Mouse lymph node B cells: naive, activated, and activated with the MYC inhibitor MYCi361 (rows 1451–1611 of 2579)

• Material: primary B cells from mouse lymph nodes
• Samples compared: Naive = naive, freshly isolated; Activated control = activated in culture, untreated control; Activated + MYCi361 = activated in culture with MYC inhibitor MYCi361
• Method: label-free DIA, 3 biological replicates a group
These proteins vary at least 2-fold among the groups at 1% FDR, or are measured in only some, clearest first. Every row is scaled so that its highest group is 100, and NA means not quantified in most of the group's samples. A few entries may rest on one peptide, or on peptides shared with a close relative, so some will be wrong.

• Zcrb1 Zinc finger CCHC-type and RNA-binding motif-containing protein 1 [Naive = 100, Activated control = 40, Activated + MYCi361 = 36]
• Dhfr Dihydrofolate reductase [Naive = 55, Activated control = 100, Activated + MYCi361 = 38]
• Eif3a Eukaryotic translation initiation factor 3 subunit A [Naive = 44, Activated control = 100, Activated + MYCi361 = 73]
• Rpa3 Replication protein A 14 kDa subunit [Naive = 25, Activated control = 100, Activated + MYCi361 = 78]
• Rangap1 Ran GTPase-activating protein 1 [Naive = 40, Activated control = 100, Activated + MYCi361 = 66]
• Gclc Glutamate--cysteine ligase catalytic subunit [Naive = 39, Activated control = 70, Activated + MYCi361 = 100]
• Pcm1 Pericentriolar material 1 protein [Naive = 40, Activated control = 88, Activated + MYCi361 = 100]
• Vim Vimentin [Naive = 100, Activated control = 36, Activated + MYCi361 = 58]
• Zzef1 Zinc finger ZZ-type and EF-hand domain-containing protein 1 [Naive = 100, Activated control = 38, Activated + MYCi361 = 42]
• Rrp15 RRP15-like protein [Naive = 36, Activated control = 100, Activated + MYCi361 = 83]
• Ngdn Neuroguidin [Naive = 37, Activated control = 100, Activated + MYCi361 = 79]
• Nup62 Nuclear pore glycoprotein p62 [Naive = 43, Activated control = 100, Activated + MYCi361 = 81]
• Usp22 Ubiquitin carboxyl-terminal hydrolase 22 [Naive = 17, Activated control = 46, Activated + MYCi361 = 100]
• Ahcyl1 S-adenosylhomocysteine hydrolase-like protein 1 [Naive = 41, Activated control = 32, Activated + MYCi361 = 100]
• Drg2 Developmentally-regulated GTP-binding protein 2 [Naive = 33, Activated control = 100, Activated + MYCi361 = 57]
• Tmc8 Transmembrane channel-like protein 8 [Naive = 34, Activated control = 100, Activated + MYCi361 = 64]
• Zpr1 Zinc finger protein ZPR1 [Naive = 43, Activated control = 100, Activated + MYCi361 = 91]
• Tti1 TELO2-interacting protein 1 homolog [Naive = 31, Activated control = 100, Activated + MYCi361 = 78]
• Tm9sf1 Transmembrane 9 superfamily member 1 [Naive = 90, Activated control = 100, Activated + MYCi361 = 18]
• Luc7l3 Luc7-like protein 3 [Naive = 100, Activated control = 27, Activated + MYCi361 = 48]
• Rnf220 E3 ubiquitin-protein ligase Rnf220 [Naive = 35, Activated control = 100, Activated + MYCi361 = 85]
• Znf511 Zinc finger protein 511 [Naive = 26, Activated control = 100, Activated + MYCi361 = 90]
• Gatd3 Glutamine amidotransferase-like class 1 domain-containing protein 3, mitochondrial [Naive = 100, Activated control = 40, Activated + MYCi361 = 57]
• Naa10 N-alpha-acetyltransferase 10 [Naive = 42, Activated control = 100, Activated + MYCi361 = 84]
• Eif2a Eukaryotic translation initiation factor 2A [Naive = 17, Activated control = 100, Activated + MYCi361 = 92]
• Pom121 Nuclear envelope pore membrane protein POM 121 [Naive = 43, Activated control = 100, Activated + MYCi361 = 77]
• Rps10 Small ribosomal subunit protein eS10 [Naive = 38, Activated control = 100, Activated + MYCi361 = 96]
• Atf2 Cyclic AMP-dependent transcription factor ATF-2 [Naive = 36, Activated control = 54, Activated + MYCi361 = 100]
• Ndufaf1 Complex I intermediate-associated protein 30, mitochondrial [Naive = 36, Activated control = 100, Activated + MYCi361 = 80]
• Tipin TIMELESS-interacting protein [Naive = NA, Activated control = 100, Activated + MYCi361 = 18]
• Emc4 ER membrane protein complex subunit 4 [Naive = 34, Activated control = 100, Activated + MYCi361 = 67]
• Phf3 B2PHD finger protein 3 [Naive = 100, Activated control = 42, Activated + MYCi361 = 46]
• S100a13 Protein S100-A13 [Naive = 30, Activated control = 79, Activated + MYCi361 = 100]
• N4bp2 F8NEDD4 binding protein 2 [Naive = 100, Activated control = 34, Activated + MYCi361 = 60]
• Specc1l Cytospin-A [Naive = 22, Activated control = 99, Activated + MYCi361 = 100]
• Dync1li2 Cytoplasmic dynein 1 light intermediate chain 2 [Naive = 35, Activated control = 100, Activated + MYCi361 = 90]
• Samhd1 Deoxynucleoside triphosphate triphosphohydrolase SAMHD1 [Naive = 100, Activated control = 37, Activated + MYCi361 = 59]
• Mcl1 Induced myeloid leukemia cell differentiation protein Mcl-1 homolog [Naive = 52, Activated control = 100, Activated + MYCi361 = 32]
• Snx15 Sorting nexin-15 [Naive = 40, Activated control = 69, Activated + MYCi361 = 100]
• Srsf3 Serine/arginine-rich splicing factor 3 [Naive = 100, Activated control = 40, Activated + MYCi361 = 57]
• Snd1 Staphylococcal nuclease domain-containing protein 1 [Naive = 39, Activated control = 100, Activated + MYCi361 = 72]
• Hypk Huntingtin-interacting protein K [Naive = 41, Activated control = 100, Activated + MYCi361 = 78]
• Mtif3 Translation initiation factor IF-3, mitochondrial [Naive = 100, Activated control = NA, Activated + MYCi361 = 29]
• Rps12 Small ribosomal subunit protein eS12 [Naive = 38, Activated control = 100, Activated + MYCi361 = 70]
• Kmt2a Histone-lysine N-methyltransferase 2A [Naive = 100, Activated control = 35, Activated + MYCi361 = 38]
• Trim27 Zinc finger protein RFP [Naive = 28, Activated control = 100, Activated + MYCi361 = 63]
• Nom1 Nucleolar MIF4G domain-containing protein 1 [Naive = 37, Activated control = 100, Activated + MYCi361 = 61]
• Maz Myc-associated zinc finger protein [Naive = 100, Activated control = 30, Activated + MYCi361 = 34]
• Kyat1 Kynurenine--oxoglutarate transaminase 1 [Naive = 100, Activated control = 34, Activated + MYCi361 = 37]
• Usp28 Ubiquitin carboxyl-terminal hydrolase 28 [Naive = 23, Activated control = 100, Activated + MYCi361 = 55]
• Lamp2 Lysosome-associated membrane glycoprotein 2 [Naive = 40, Activated control = 98, Activated + MYCi361 = 100]
• Pck2 Phosphoenolpyruvate carboxykinase [GTP], mitochondrial [Naive = 76, Activated control = 39, Activated + MYCi361 = 100]
• Znf593 Zinc finger protein 593 [Naive = 38, Activated control = 100, Activated + MYCi361 = 73]
• Znf431 Zinc finger protein 431 [Naive = 31, Activated control = 100, Activated + MYCi361 = 73]
• Tmco6 Transmembrane and coiled-coil domain-containing protein 6 [Naive = 34, Activated control = 100, Activated + MYCi361 = 86]
• Flywch1 FLYWCH-type zinc finger-containing protein 1 [Naive = 100, Activated control = 35, Activated + MYCi361 = 53]
• Q5EBG8 Uncharacterized protein C1orf50 homolog [Naive = 27, Activated control = 100, Activated + MYCi361 = 77]
• Qrich1 Transcriptional regulator QRICH1 [Naive = 100, Activated control = 45, Activated + MYCi361 = 50]
• Cmtm7 CKLF-like MARVEL transmembrane domain-containing protein 7 [Naive = 100, Activated control = 38, Activated + MYCi361 = 54]
• Ung Uracil-DNA glycosylase [Naive = NA, Activated control = 100, Activated + MYCi361 = 29]
• Scly Selenocysteine lyase [Naive = 100, Activated control = 36, Activated + MYCi361 = 51]
• Tmsb4x Thymosin beta-4 [Naive = 21, Activated control = 62, Activated + MYCi361 = 100]
• Usp16 Ubiquitin carboxyl-terminal hydrolase 16 [Naive = 37, Activated control = 100, Activated + MYCi361 = 76]
• Sdf2l1 Stromal cell-derived factor 2-like protein 1 [Naive = 18, Activated control = 100, Activated + MYCi361 = 22]
• Elf1 ETS-related transcription factor Elf-1 [Naive = 100, Activated control = 42, Activated + MYCi361 = 49]
• Jade2 E3 ubiquitin-protein ligase Jade-2 [Naive = 100, Activated control = 48, Activated + MYCi361 = 40]
• Cpt2 Carnitine O-palmitoyltransferase 2, mitochondrial [Naive = 100, Activated control = 41, Activated + MYCi361 = 55]
• Hspa8 Heat shock cognate 71 kDa protein [Naive = 43, Activated control = 100, Activated + MYCi361 = 63]
• Ccdc174 Coiled-coil domain-containing protein 174 [Naive = 36, Activated control = 100, Activated + MYCi361 = 84]
• Elp3 Elongator complex protein 3 [Naive = 44, Activated control = 100, Activated + MYCi361 = 98]
• Bcl3 B-cell lymphoma 3 protein homolog [Naive = 100, Activated control = 21, Activated + MYCi361 = 27]
• Tigd2 Tigger transposable element-derived protein 2 [Naive = 100, Activated control = NA, Activated + MYCi361 = 35]
• Znf512 Zinc finger protein 512 [Naive = 100, Activated control = 37, Activated + MYCi361 = 51]
• Malt1 Mucosa-associated lymphoid tissue lymphoma translocation protein 1 homolog [Naive = 100, Activated control = 42, Activated + MYCi361 = 49]
• Ankle2 Ankyrin repeat and LEM domain-containing protein 2 [Naive = 44, Activated control = 100, Activated + MYCi361 = 86]
• Mia3 Transport and Golgi organization protein 1 homolog [Naive = 41, Activated control = 100, Activated + MYCi361 = 78]
• Glrx Glutaredoxin-1 [Naive = 100, Activated control = 39, Activated + MYCi361 = 51]
• Alg8 Dolichyl pyrophosphate Glc1Man9GlcNAc2 alpha-1,3-glucosyltransferase [Naive = 38, Activated control = 100, Activated + MYCi361 = 91]
• Banp Protein BANP [Naive = 100, Activated control = 32, Activated + MYCi361 = 38]
• Pabpc1 Polyadenylate-binding protein 1 [Naive = 41, Activated control = 100, Activated + MYCi361 = 88]
• Jund Transcription factor JunD [Naive = 40, Activated control = 100, Activated + MYCi361 = 72]
• Ddx56 Probable ATP-dependent RNA helicase DDX56 [Naive = 37, Activated control = 100, Activated + MYCi361 = 68]
• Eif2s3y Eukaryotic translation initiation factor 2 subunit 3, Y-linked [Naive = 46, Activated control = 100, Activated + MYCi361 = 86]
• Ncapg2 Condensin-2 complex subunit G2 [Naive = NA, Activated control = 100, Activated + MYCi361 = 26]
• Uqcc1 Ubiquinol-cytochrome c reductase complex assembly factor 1 [Naive = 23, Activated control = 100, Activated + MYCi361 = 49]
• Gabpb2 GA-binding protein subunit beta-2 [Naive = 100, Activated control = 38, Activated + MYCi361 = 52]
• Zranb2 Zinc finger Ran-binding domain-containing protein 2 [Naive = 40, Activated control = 99, Activated + MYCi361 = 100]
• Hax1 HCLS1-associated protein X-1 [Naive = 27, Activated control = 67, Activated + MYCi361 = 100]
• Kat6b Histone acetyltransferase KAT6B [Naive = 100, Activated control = 40, Activated + MYCi361 = 45]
• Usp12 Ubiquitin carboxyl-terminal hydrolase 12 [Naive = 100, Activated control = 31, Activated + MYCi361 = 45]
• Rlim E3 ubiquitin-protein ligase RLIM [Naive = 27, Activated control = 100, Activated + MYCi361 = 69]
• Osgep tRNA N6-adenosine threonylcarbamoyltransferase [Naive = 100, Activated control = 37, Activated + MYCi361 = 52]
• Fbxo7 F-box only protein 7 [Naive = 100, Activated control = 38, Activated + MYCi361 = 45]
• Prcp Lysosomal Pro-X carboxypeptidase [Naive = 100, Activated control = 36, Activated + MYCi361 = 48]
• Mrps26 Small ribosomal subunit protein mS26 [Naive = 41, Activated control = 100, Activated + MYCi361 = 69]
• Exd2 Exonuclease 3'-5' domain-containing protein 2 [Naive = 28, Activated control = 100, Activated + MYCi361 = 69]
• Prrc1 Protein PRRC1 [Naive = 100, Activated control = 42, Activated + MYCi361 = 42]
• Poll DNA polymerase lambda [Naive = 100, Activated control = 32, Activated + MYCi361 = 34]
• Ipo5 Importin-5 [Naive = 40, Activated control = 100, Activated + MYCi361 = 69]
• Ankfy1 Rabankyrin-5 [Naive = 100, Activated control = 40, Activated + MYCi361 = 51]
• Cxcr4 C-X-C chemokine receptor type 4 [Naive = NA, Activated control = 20, Activated + MYCi361 = 100]
• Man2c1 Alpha-mannosidase 2C1 [Naive = 100, Activated control = 41, Activated + MYCi361 = 62]
• Abhd6 Monoacylglycerol lipase ABHD6 [Naive = 30, Activated control = 100, Activated + MYCi361 = 69]
• Acap1 Arf-GAP with coiled-coil, ANK repeat and PH domain-containing protein 1 [Naive = 100, Activated control = 45, Activated + MYCi361 = 59]
• Ehd1 EH domain-containing protein 1 [Naive = 47, Activated control = 100, Activated + MYCi361 = 93]
• Ahsa2 Activator of 90 kDa heat shock protein ATPase homolog 2 [Naive = 33, Activated control = 100, Activated + MYCi361 = 63]
• Mrps24 Small ribosomal subunit protein uS3m [Naive = 36, Activated control = 100, Activated + MYCi361 = 83]
• Btla B- and T-lymphocyte attenuator [Naive = 100, Activated control = 39, Activated + MYCi361 = 55]
• Tmem259 Membralin [Naive = 37, Activated control = 100, Activated + MYCi361 = 90]
• Gpx4 Phospholipid hydroperoxide glutathione peroxidase GPX4 [Naive = 100, Activated control = 41, Activated + MYCi361 = 62]
• Gtf2e2 General transcription factor IIE subunit 2 [Naive = 37, Activated control = 100, Activated + MYCi361 = 82]
• Pacs1 Phosphofurin acidic cluster sorting protein 1 [Naive = 100, Activated control = 41, Activated + MYCi361 = 57]
• Crat Carnitine O-acetyltransferase [Naive = 100, Activated control = 33, Activated + MYCi361 = 80]
• Pfn1 Profilin-1 [Naive = 100, Activated control = 45, Activated + MYCi361 = 56]
• Mad2l1bp MAD2L1-binding protein [Naive = 100, Activated control = 36, Activated + MYCi361 = 32]
• Nit2 Omega-amidase NIT2 [Naive = 100, Activated control = 43, Activated + MYCi361 = 54]
• Prmt1 Protein arginine N-methyltransferase 1 [Naive = 43, Activated control = 100, Activated + MYCi361 = 84]
• Gfpt1 Glutamine--fructose-6-phosphate aminotransferase [isomerizing] 1 [Naive = 40, Activated control = 100, Activated + MYCi361 = 93]
• Cmas N-acylneuraminate cytidylyltransferase [Naive = 100, Activated control = 40, Activated + MYCi361 = 62]
• Haus3 HAUS augmin-like complex subunit 3 [Naive = 100, Activated control = 34, Activated + MYCi361 = 36]
• Usp19 Ubiquitin carboxyl-terminal hydrolase 19 [Naive = 41, Activated control = 100, Activated + MYCi361 = 71]
• Klc4 Kinesin light chain 4 [Naive = 100, Activated control = 36, Activated + MYCi361 = 64]
• Def6 Differentially expressed in FDCP 6 [Naive = 100, Activated control = 39, Activated + MYCi361 = 57]
• Otud1 OTU domain-containing protein 1 [Naive = 71, Activated control = 100, Activated + MYCi361 = 26]
• Las1l Ribosomal biogenesis protein LAS1L [Naive = 40, Activated control = 100, Activated + MYCi361 = 64]
• Acsf2 Medium-chain acyl-CoA ligase ACSF2, mitochondrial [Naive = 100, Activated control = 38, Activated + MYCi361 = 68]
• Eif3k Eukaryotic translation initiation factor 3 subunit K [Naive = 34, Activated control = 100, Activated + MYCi361 = 65]
• Nol10 Nucleolar protein 10 [Naive = 41, Activated control = 100, Activated + MYCi361 = 82]
• Cd47 Leukocyte surface antigen CD47 [Naive = 100, Activated control = 40, Activated + MYCi361 = 65]
• Ap1g2 AP-1 complex subunit gamma-like 2 [Naive = 100, Activated control = 45, Activated + MYCi361 = 47]
• Pfdn5 Prefoldin subunit 5 [Naive = 37, Activated control = 100, Activated + MYCi361 = 81]
• Cd2bp2 CD2 antigen cytoplasmic tail-binding protein 2 [Naive = 42, Activated control = 100, Activated + MYCi361 = 77]
• Atox1 Copper transport protein ATOX1 [Naive = 34, Activated control = 96, Activated + MYCi361 = 100]
• Bax Apoptosis regulator BAX [Naive = 42, Activated control = 100, Activated + MYCi361 = 87]
• Urb1 Nucleolar pre-ribosomal-associated protein 1 [Naive = 39, Activated control = 100, Activated + MYCi361 = 77]
• Gid8 Glucose-induced degradation protein 8 homolog [Naive = 32, Activated control = 100, Activated + MYCi361 = 96]
• Rpl34 Large ribosomal subunit protein eL34 [Naive = 44, Activated control = 100, Activated + MYCi361 = 74]
• Pals2 Protein PALS2 [Naive = 31, Activated control = 100, Activated + MYCi361 = 90]
• Tvp23b Golgi apparatus membrane protein TVP23 homolog B [Naive = 19, Activated control = 42, Activated + MYCi361 = 100]
• Rufy2 RUN and FYVE domain-containing protein 2 [Naive = 100, Activated control = NA, Activated + MYCi361 = 31]
• Zc3h3 Zinc finger CCCH domain-containing protein 3 [Naive = 100, Activated control = 40, Activated + MYCi361 = 26]
• Hspe1 10 kDa heat shock protein, mitochondrial [Naive = 44, Activated control = 100, Activated + MYCi361 = 85]
• Ipo13 Importin-13 [Naive = 100, Activated control = 30, Activated + MYCi361 = 30]
• Med31 Mediator of RNA polymerase II transcription subunit 31 [Naive = NA, Activated control = 100, Activated + MYCi361 = 35]
• Rnf121 E3 ubiquitin ligase Rnf121 [Naive = 36, Activated control = 96, Activated + MYCi361 = 100]
• Bcl6 B-cell lymphoma 6 protein homolog [Naive = 100, Activated control = 23, Activated + MYCi361 = NA]
• Pfn2 Profilin-2 [Naive = 100, Activated control = 34, Activated + MYCi361 = 57]
• Srbd1 S1 RNA-binding domain-containing protein 1 [Naive = 100, Activated control = 41, Activated + MYCi361 = 41]
• H2bc7 Histone H2B type 1-F/J/L [Naive = 100, Activated control = 38, Activated + MYCi361 = 55]
• Mta3 Metastasis-associated protein MTA3 [Naive = 100, Activated control = 47, Activated + MYCi361 = 50]
• Selenok Selenoprotein K [Naive = 24, Activated control = 100, Activated + MYCi361 = 52]
• Rack1 Small ribosomal subunit protein RACK1 [Naive = 41, Activated control = 100, Activated + MYCi361 = 66]
• Limd2 LIM domain-containing protein 2 [Naive = 100, Activated control = 39, Activated + MYCi361 = 53]
• Atp1b3 Sodium/potassium-transporting ATPase subunit beta-3 [Naive = 39, Activated control = 92, Activated + MYCi361 = 100]
• Asah1 Acid ceramidase [Naive = 100, Activated control = 25, Activated + MYCi361 = 61]
• Rae1 mRNA export factor [Naive = 100, Activated control = 44, Activated + MYCi361 = 46]
• P01746 Ig heavy chain V region 93G7 [Naive = 100, Activated control = NA, Activated + MYCi361 = 27]
• Dusp11 RNA/RNP complex-1-interacting phosphatase [Naive = 35, Activated control = 100, Activated + MYCi361 = 85]
• Thada tRNA (32-2'-O)-methyltransferase regulator THADA [Naive = 32, Activated control = 100, Activated + MYCi361 = 70]
• Sbno2 Protein strawberry notch homolog 2 [Naive = 41, Activated control = 100, Activated + MYCi361 = 88]
• Coro7 Coronin-7 [Naive = 100, Activated control = 41, Activated + MYCi361 = 63]